**Myocardial proteome of dystrophin-deficient and wild-type pigs across three ages (1 to 212 of 425)**

Heart muscle was sampled from male pigs carrying a deletion of exon 52 of the dystrophin (DMD) gene and from wild-type controls. Animals were grouped as newborns under one week old, four-month-olds and pigs older than six months. The exon 52 deletion shifts the reading frame, so the animals make no functional dystrophin, the protein that links the muscle cytoskeleton to the cell membrane. They develop a disease resembling human Duchenne muscular dystrophy, including progressive heart involvement.

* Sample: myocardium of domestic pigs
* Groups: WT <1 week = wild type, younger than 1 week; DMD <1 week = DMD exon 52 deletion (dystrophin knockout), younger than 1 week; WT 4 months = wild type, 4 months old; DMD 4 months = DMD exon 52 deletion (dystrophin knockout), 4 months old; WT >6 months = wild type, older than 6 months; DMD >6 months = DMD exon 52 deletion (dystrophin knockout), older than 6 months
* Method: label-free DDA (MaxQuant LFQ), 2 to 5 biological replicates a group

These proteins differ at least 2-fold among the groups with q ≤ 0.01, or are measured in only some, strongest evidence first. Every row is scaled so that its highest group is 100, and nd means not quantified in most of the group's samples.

gene or accession	protein	WT <1 week	DMD <1 week	WT 4 months	DMD 4 months	WT >6 months	DMD >6 months
XP_020954892.1	myosin-6 isoform X1	100	45	2	2	3	<1
XP_020935209.1	dystrophin isoform X8	58	2	100	nd	92	nd
XP_005654459.1	elongation factor 1-alpha 1 isoform X1	100	69	14	12	10	16
XP_003123930.2	lamin-B1	52	100	19	25	8	10
XP_001927148.3	acetyl-coenzyme A synthetase 2-like, mitochondrial isoform X2	8	9	62	60	75	100
ACTA1	Actin, alpha skeletal muscle	23	10	84	100	95	96
DHRS4	Dehydrogenase/reductase SDR family member 4	14	14	72	87	100	79
XP_020918475.1	neural cell adhesion molecule 1 isoform X24	78	100	6	nd	nd	nd
XP_020931561.1	myomesin-2	18	33	83	86	100	96
NP_001106913.1	protein unc-45 homolog B	100	90	10	20	9	7
XP_020954784.1	pyruvate kinase PKM isoform X8	100	83	19	11	11	18
XP_020919438.1	ATP-dependent RNA helicase A isoform X1	97	100	28	14	15	24
XP_020925750.1	D-beta-hydroxybutyrate dehydrogenase, mitochondrial	15	27	77	88	100	93
XP_020939457.1	interleukin enhancer-binding factor 3 isoform X4	92	100	33	21	6	20
DDX39B	Spliceosome RNA helicase DDX39B	88	100	21	29	10	23
XP_001928377.1	eukaryotic translation initiation factor 3 subunit A	100	52	15	nd	15	7
MYL4	Myosin light chain 4	71	100	7	7	nd	5
XP_020955494.1	histone H1.5	63	100	28	nd	9	14
CKM	Creatine kinase M-type	25	19	84	74	100	75
PPIA	Peptidyl-prolyl cis-trans isomerase A	76	100	27	23	18	20
NP_001362314.1	reticulon-4 isoform 1	100	44	7	9	7	33
NP_001231141.1	gap junction alpha-1 protein	100	98	16	16	21	8
XP_013852169.1	tripartite motif-containing protein 55 isoform X5	100	100	37	nd	16	8
XP_003122699.2	DNA damage-binding protein 1	64	100	36	42	12	17
XP_020925101.1	ruvB-like 1 isoform X1	72	100	30	37	15	25
XP_020939646.1	far upstream element-binding protein 2 isoform X2	64	100	14	9	nd	nd
XP_020951193.1	myomesin-3 isoform X2	20	17	86	88	100	93
XP_020947146.1	probable ATP-dependent RNA helicase DDX17, partial	93	100	36	27	22	22
XP_005663912.1	heterogeneous nuclear ribonucleoprotein A1 isoform X2	100	98	33	27	25	22
XP_005654810.2	heterogeneous nuclear ribonucleoprotein M isoform X1	98	100	40	35	26	23
NP_001001867.1	galectin-1	29	18	76	56	75	100
XP_020938681.1	catenin delta-1 isoform X9	80	100	20	20	15	nd
XP_003126410.2	cullin-associated NEDD8-dissociated protein 1	93	100	25	17	16	21
XP_020940518.1	matrin-3 isoform X4	86	100	28	22	25	20
NP_001230248.1	immunoglobulin lambda-like polypeptide 5 precursor	57	3	46	50	68	100
XP_020939716.1	perilipin-4 isoform X3	33	14	70	58	100	51
XP_001927782.1	polyadenylate-binding protein 1	100	66	20	20	18	18
XP_020934317.1	histone H2A.V	79	100	45	49	26	21
XP_020948035.1	alpha-2-macroglobulin isoform X2	15	15	40	46	49	100
XP_020919974.1	bifunctional glutamate/proline--tRNA ligase isoform X2	100	76	35	20	35	26
XP_020952581.1	nuclease-sensitive element-binding protein 1	100	59	31	24	26	20
XP_003124036.3	catenin alpha-1	98	100	47	35	26	22
XP_020943521.1	14-3-3 protein theta	100	94	35	33	27	27
HMGB1	High mobility group protein B1	72	100	40	26	25	21
APOA4	Apolipoprotein A-IV	100	17	7	nd	19	nd
XP_020943143.1	exportin-1 isoform X1	100	76	22	nd	13	30
XP_020935071.1	RNA-binding motif protein, X chromosome isoform X1	100	94	41	29	19	22
XP_020930619.1	nucleolin isoform X2	100	100	40	35	25	32
XP_003127326.2	branched-chain-amino-acid aminotransferase, mitochondrial isoform X3	28	39	65	76	92	100
XP_020957416.1	PDZ and LIM domain protein 5 isoform X10	20	18	68	62	100	89
XP_020953924.1	heterogeneous nuclear ribonucleoproteins C1/C2 isoform X4	90	100	48	42	29	30
SRSF1	Serine/arginine-rich splicing factor 1	75	100	42	41	27	19
XP_020932204.1	myotilin isoform X1	10	13	83	91	99	100
NP_999539.2	myosin light chain 1/3, skeletal muscle isoform	nd	nd	7	15	100	63
SRSF2	Serine/arginine-rich splicing factor 2	81	100	41	43	24	25
NP_001231189.1	arginine--tRNA ligase, cytoplasmic	100	59	20	nd	nd	20
LDHA	L-lactate dehydrogenase A chain	100	93	44	41	26	36
XP_020919675.1	heterogeneous nuclear ribonucleoprotein K isoform X1	93	100	45	49	33	32
XP_020930797.1	heterogeneous nuclear ribonucleoprotein A3 isoform X5	73	100	29	18	22	17
XP_020954569.1	ras GTPase-activating-like protein IQGAP1	100	6	nd	nd	nd	9
NP_001177104.1	enoyl-CoA hydratase, mitochondrial	28	43	65	63	100	83
XP_020934637.1	heterogeneous nuclear ribonucleoproteins A2/B1 isoform X1	95	100	50	52	32	34
XP_003123542.1	6-phosphogluconolactonase isoform X1	87	100	54	nd	nd	21
XP_020943263.1	serine/arginine-rich splicing factor 7 isoform X6	74	100	38	38	28	27
XP_020937243.1	cytoplasmic dynein 1 heavy chain 1	100	70	46	39	30	41
XP_005663867.1	thiosulfate sulfurtransferase isoform X2	25	28	86	67	100	83
MYL7	Myosin regulatory light chain 2, atrial isoform	100	89	66	37	9	58
XP_020923522.1	myosin-10	100	88	18	26	9	20
C3	Complement C3	35	17	54	52	50	100
XP_005666120.1	heat shock protein HSP 90-beta isoform X1	100	57	41	40	33	36
XP_020957543.1	heterogeneous nuclear ribonucleoprotein D0 isoform X3	89	100	38	39	27	28
XP_001927840.1	carbonic anhydrase 2	23	22	58	71	61	100
RPS17	Small ribosomal subunit protein eS17	100	72	36	nd	21	41
XP_003128180.1	alpha-1B-glycoprotein	23	20	73	67	73	100
ITIH2	Inter-alpha-trypsin inhibitor heavy chain H2	33	18	44	44	46	100
RPLP0	Large ribosomal subunit protein uL10	100	69	44	43	39	35
XP_020951556.1	splicing factor, proline- and glutamine-rich isoform X1	97	100	38	30	24	24
NP_001231061.1	serpin H1 precursor	100	40	49	38	29	32
XP_020944244.1	60S ribosomal protein L30 isoform X1	100	62	25	26	27	30
RPS3	Small ribosomal subunit protein uS3	100	68	42	41	24	37
XP_020950008.1	heterogeneous nuclear ribonucleoprotein L	95	100	46	45	34	35
XP_020929556.1	heterogeneous nuclear ribonucleoprotein F	86	100	16	27	13	17
XP_003359054.1	ES1 protein homolog, mitochondrial	37	45	79	73	100	90
XP_003122636.2	glycogen phosphorylase, muscle form	50	29	59	52	100	69
XP_003355850.1	ubiquinone biosynthesis protein COQ9, mitochondrial	35	47	100	96	99	79
XP_003135174.1	3-hydroxyacyl-CoA dehydrogenase type-2 isoform X2	35	44	71	68	100	93
XP_003355612.1	serine-threonine kinase receptor-associated protein	100	68	46	22	43	25
ACADL	Long-chain specific acyl-CoA dehydrogenase, mitochondrial	38	43	85	86	100	89
XP_020921804.1	AP-2 complex subunit beta isoform X2	100	63	37	38	22	14
NP_001139226.1	telethonin	20	44	75	80	94	100
XP_020935759.1	nucleosome assembly protein 1-like 4 isoform X2	93	100	54	32	41	31
TUBB	Tubulin beta chain	100	70	50	40	37	46
XP_020927169.1	ATP-dependent 6-phosphofructokinase, liver type	100	46	16	15	nd	26
XP_020934876.1	3-hydroxyisobutyrate dehydrogenase, mitochondrial	37	50	81	86	100	96
NP_001177098.1	4-hydroxy-2-oxoglutarate aldolase, mitochondrial	32	49	86	99	87	100
XP_020939991.1	heterogeneous nuclear ribonucleoprotein H isoform X8	100	94	49	45	32	35
XP_020921673.1	eukaryotic initiation factor 4A-I isoform X1	100	82	41	37	34	37
XP_020949269.1	delta(3,5)-Delta(2,4)-dienoyl-CoA isomerase, mitochondrial isoform X2	38	40	87	86	100	87
XP_020921358.1	talin-1 isoform X5	100	88	45	46	38	40
XP_003121807.3	acidic leucine-rich nuclear phosphoprotein 32 family member A	83	100	37	nd	29	30
NP_001182263.1	ELAV-like protein 1	91	100	43	50	36	31
XP_003354039.2	lamin-B2	53	100	39	33	23	21
XP_020951173.1	heterogeneous nuclear ribonucleoprotein R isoform X2	100	94	39	33	30	29
NP_001041537.1	ADP-ribosylation factor 4	100	65	52	51	29	40
RACK1	Small ribosomal subunit protein RACK1	100	77	47	43	40	40
XP_020948843.1	troponin I, cardiac muscle isoform X2	34	48	90	99	100	85
XP_003125148.1	T-complex protein 1 subunit delta	100	74	49	36	35	49
XP_020943699.1	eukaryotic translation initiation factor 3 subunit C	100	52	20	21	22	11
NP_001171999.1	ran-specific GTPase-activating protein	94	100	46	50	36	36
XP_020932224.1	T-complex protein 1 subunit epsilon isoform X1	100	70	52	50	33	47
XP_020930976.1	coiled-coil domain-containing protein 141	65	100	40	37	46	20
RPSA	Small ribosomal subunit protein uS2	100	77	50	47	40	39
XP_013843758.1	proliferation-associated protein 2G4 isoform X1	92	100	46	50	37	40
XP_005662840.1	40S ribosomal protein S7	100	82	42	48	34	38
TFRC	Transferrin receptor protein 1	100	33	25	18	18	17
XP_020953010.1	EH domain-containing protein 4	75	100	47	49	38	45
NP_001231396.1	succinate-semialdehyde dehydrogenase, mitochondrial	41	45	69	81	100	95
XP_020936634.1	tropomyosin beta chain isoform X1	35	37	73	78	100	76
XP_003357957.2	protein ADP-ribosylarginine hydrolase-like protein 1 isoform X1	30	57	70	74	100	92
NP_001231560.1	cytoskeleton-associated protein 4	100	34	16	nd	nd	nd
HMGB2	High mobility group protein B2	71	100	28	38	nd	nd
XP_003357019.1	vitamin D-binding protein	74	27	87	57	95	100
XP_020948160.1	cat eye syndrome critical region protein 5	38	39	73	89	100	79
NP_001231582.1	serotransferrin precursor	52	21	64	58	64	100
XP_003133314.1	aspartate--tRNA ligase, cytoplasmic isoform X1	100	73	38	28	32	48
XP_020937947.1	creatine kinase S-type, mitochondrial isoform X1	37	31	62	57	85	100
NP_001230567.1	maleylacetoacetate isomerase	36	47	72	64	100	89
NP_001157475.1	coagulation factor IX	18	28	40	100	76	81
CRYAB	Alpha-crystallin B chain	41	36	79	64	77	100
XP_020948034.1	pregnancy zone protein	48	13	41	48	46	100
PLG	Plasminogen	99	16	90	41	100	91
NP_001239142.1	delta-1-pyrroline-5-carboxylate dehydrogenase, mitochondrial	27	43	64	96	100	75
XP_001925287.3	integrin alpha-5	83	100	30	27	29	25
TUBA1B	Tubulin alpha-1B chain	100	83	54	43	49	56
XP_020954007.1	synemin	40	48	79	97	100	94
NP_001230268.1	lumican precursor	33	27	85	85	68	100
NP_001038058.1	myozenin-2	40	50	89	84	100	94
XP_020956357.1	synaptopodin-2 isoform X1	22	32	63	67	100	90
XP_020931400.1	collagen alpha-3(VI) chain	47	28	86	86	100	82
XP_003480386.1	40S ribosomal protein S27-like	100	81	38	36	33	38
XP_013852658.1	histone H2A type 2-C	79	100	48	46	30	31
XP_020922060.1	L-xylulose reductase	32	49	84	100	73	55
NP_001231109.1	T-complex protein 1 subunit gamma	100	76	53	54	41	48
XP_003126645.3	tubulin alpha-8 chain	nd	25	100	89	86	93
NP_001107756.1	60S ribosomal protein L5	100	78	39	34	34	40
XP_020921548.1	tripeptidyl-peptidase 2 isoform X7	100	88	nd	17	nd	nd
XP_003122917.2	pyruvate dehydrogenase protein X component, mitochondrial	40	49	77	84	100	93
XP_020929524.1	core histone macro-H2A.2	40	100	nd	16	nd	nd
PREP	Prolyl endopeptidase	83	100	43	22	51	45
GOT2	Aspartate aminotransferase, mitochondrial	43	45	74	81	100	90
XP_013838560.1	small nuclear ribonucleoprotein Sm D3 isoform X1	100	76	42	nd	35	32
XP_003128181.1	40S ribosomal protein S5	100	66	48	25	30	32
NP_001106165.1	heterogeneous nuclear ribonucleoprotein A/B	100	96	46	46	35	26
NP_001272902.1	enoyl-CoA delta isomerase 1, mitochondrial	34	45	73	63	100	86
NP_999471.1	peroxisomal multifunctional enzyme type 2	100	81	46	45	50	26
XP_005663466.1	interleukin enhancer-binding factor 2	100	99	45	37	nd	nd
XP_005652426.1	alpha-2-HS-glycoprotein	100	96	38	44	27	51
XP_003354050.1	elongation factor 2 isoform X1	100	77	47	45	47	47
XP_003127107.1	heat shock protein beta-6	36	18	43	31	68	100
NP_999423.2	cAMP-dependent protein kinase type II-alpha regulatory subunit	36	47	81	75	100	92
P62802	Histone H4	80	100	59	63	32	38
XP_020943018.1	dynactin subunit 1 isoform X11	100	79	46	51	35	28
RPLP1	Large ribosomal subunit protein P1	100	81	48	39	45	50
XP_020946851.1	poly(rC)-binding protein 2 isoform X35	100	87	52	55	44	43
XP_020926910.1	lipoma-preferred partner	79	100	44	41	37	40
XP_020923284.1	clustered mitochondria protein homolog isoform X3	100	48	32	nd	32	24
XP_020921244.1	succinate--CoA ligase	42	44	80	89	100	88
XP_020922136.1	acidic leucine-rich nuclear phosphoprotein 32 family member B	96	100	nd	nd	24	29
NP_001230796.1	ruvB-like 2	79	100	36	40	26	38
NP_001139772.1	fascin	100	92	43	33	34	30
S100A6	Protein S100-A6	23	21	nd	nd	21	100
NP_001302707.1	PDZ and LIM domain protein 1	33	27	88	96	97	100
PCMT1	Protein-L-isoaspartate(D-aspartate) O-methyltransferase	42	56	87	80	100	85
XP_020938158.1	collagen alpha-2(VI) chain	55	32	89	95	100	76
XP_003126304.1	SAP domain-containing ribonucleoprotein	69	100	43	48	30	nd
XP_013846116.1	nucleophosmin	91	100	43	45	32	51
NP_999292.2	superoxide dismutase	40	45	83	83	90	100
XP_005662075.1	T-complex protein 1 subunit zeta	100	82	60	65	45	48
SDHB	Succinate dehydrogenase [ubiquinone] iron-sulfur subunit, mitochondrial	44	52	86	93	100	91
NP_001231795.1	60S acidic ribosomal protein P2	100	88	59	53	45	47
EEF1B	Elongation factor 1-beta	100	75	48	42	44	44
ADSS1	Adenylosuccinate synthetase isozyme 1	30	46	56	nd	100	57
XP_001924714.2	GTP:AMP phosphotransferase AK3, mitochondrial isoform X1	40	55	78	93	100	85
XP_020941182.1	kinectin isoform X2	100	42	19	nd	nd	nd
XP_020945467.1	protein S100-A1 isoform X2	nd	nd	40	27	100	86
NP_001172092.1	enhancer of rudimentary homolog	95	100	48	57	32	38
XP_020942022.1	protein NipSnap homolog 2	45	55	84	100	88	100
HADH	Hydroxyacyl-coenzyme A dehydrogenase, mitochondrial	46	49	88	96	100	98
XP_003125651.1	hydroxyacid-oxoacid transhydrogenase, mitochondrial	41	56	88	91	84	100
XP_005656706.1	prolargin	23	17	94	83	70	100
XP_005662305.1	asporin isoform X1	20	25	67	71	57	100
CS	Citrate synthase, mitochondrial	49	48	81	86	97	100
XP_005660499.1	60S ribosomal protein L12	100	75	45	46	38	39
XP_020929816.1	sorbin and SH3 domain-containing protein 1 isoform X30	43	70	88	100	89	85
ACO2	Aconitate hydratase, mitochondrial	47	46	84	92	100	97
XP_005656456.1	methylmalonate-semialdehyde dehydrogenase	42	65	81	91	100	98
XP_005665516.1	cytochrome b-c1 complex subunit 6, mitochondrial isoform X1	35	39	89	57	100	66
XP_020940687.1	40S ribosomal protein S14	100	71	47	47	40	43
XP_005663322.1	nestin	100	81	54	30	28	58
XP_020954119.1	N(G),N(G)-dimethylarginine dimethylaminohydrolase 2	49	100	36	40	28	35
NP_001124202.1	estradiol 17-beta-dehydrogenase 8	34	30	90	100	57	68
XP_003358947.2	T-complex protein 1 subunit theta	100	82	57	59	47	51
NP_001116561.1	complement C4-A precursor	nd	nd	16	nd	29	100
XP_020926755.1	collagen alpha-1(VI) chain	63	30	94	95	100	79
DCN	Decorin	39	30	84	74	82	100
NP_001230725.1	NADH dehydrogenase	48	56	97	91	100	93
XP_020924272.1	eukaryotic translation initiation factor 4 gamma 1 isoform X17	100	44	25	nd	15	17
PCCB	Propionyl-CoA carboxylase beta chain, mitochondrial	42	54	82	90	96	100
NP_001231187.1	NADP-dependent malic enzyme, mitochondrial	24	nd	45	nd	70	100
XP_020946001.1	N(G),N(G)-dimethylarginine dimethylaminohydrolase 1 isoform X1	84	100	28	28	nd	28
XP_003360292.2	pyruvate dehydrogenase E1 component subunit alpha, somatic form, mitochondrial	50	63	92	100	96	86
XP_003131576.3	importin subunit beta-1	100	99	56	54	46	52

Dystrophin was detected in wild-type hearts at every age, but only at trace levels in newborn mutants and not at all in older mutants. Developmental proteins such as NCAM1, the embryonic/atrial myosin light chain MYL4 and UNC45B are highest in newborn hearts of both genotypes.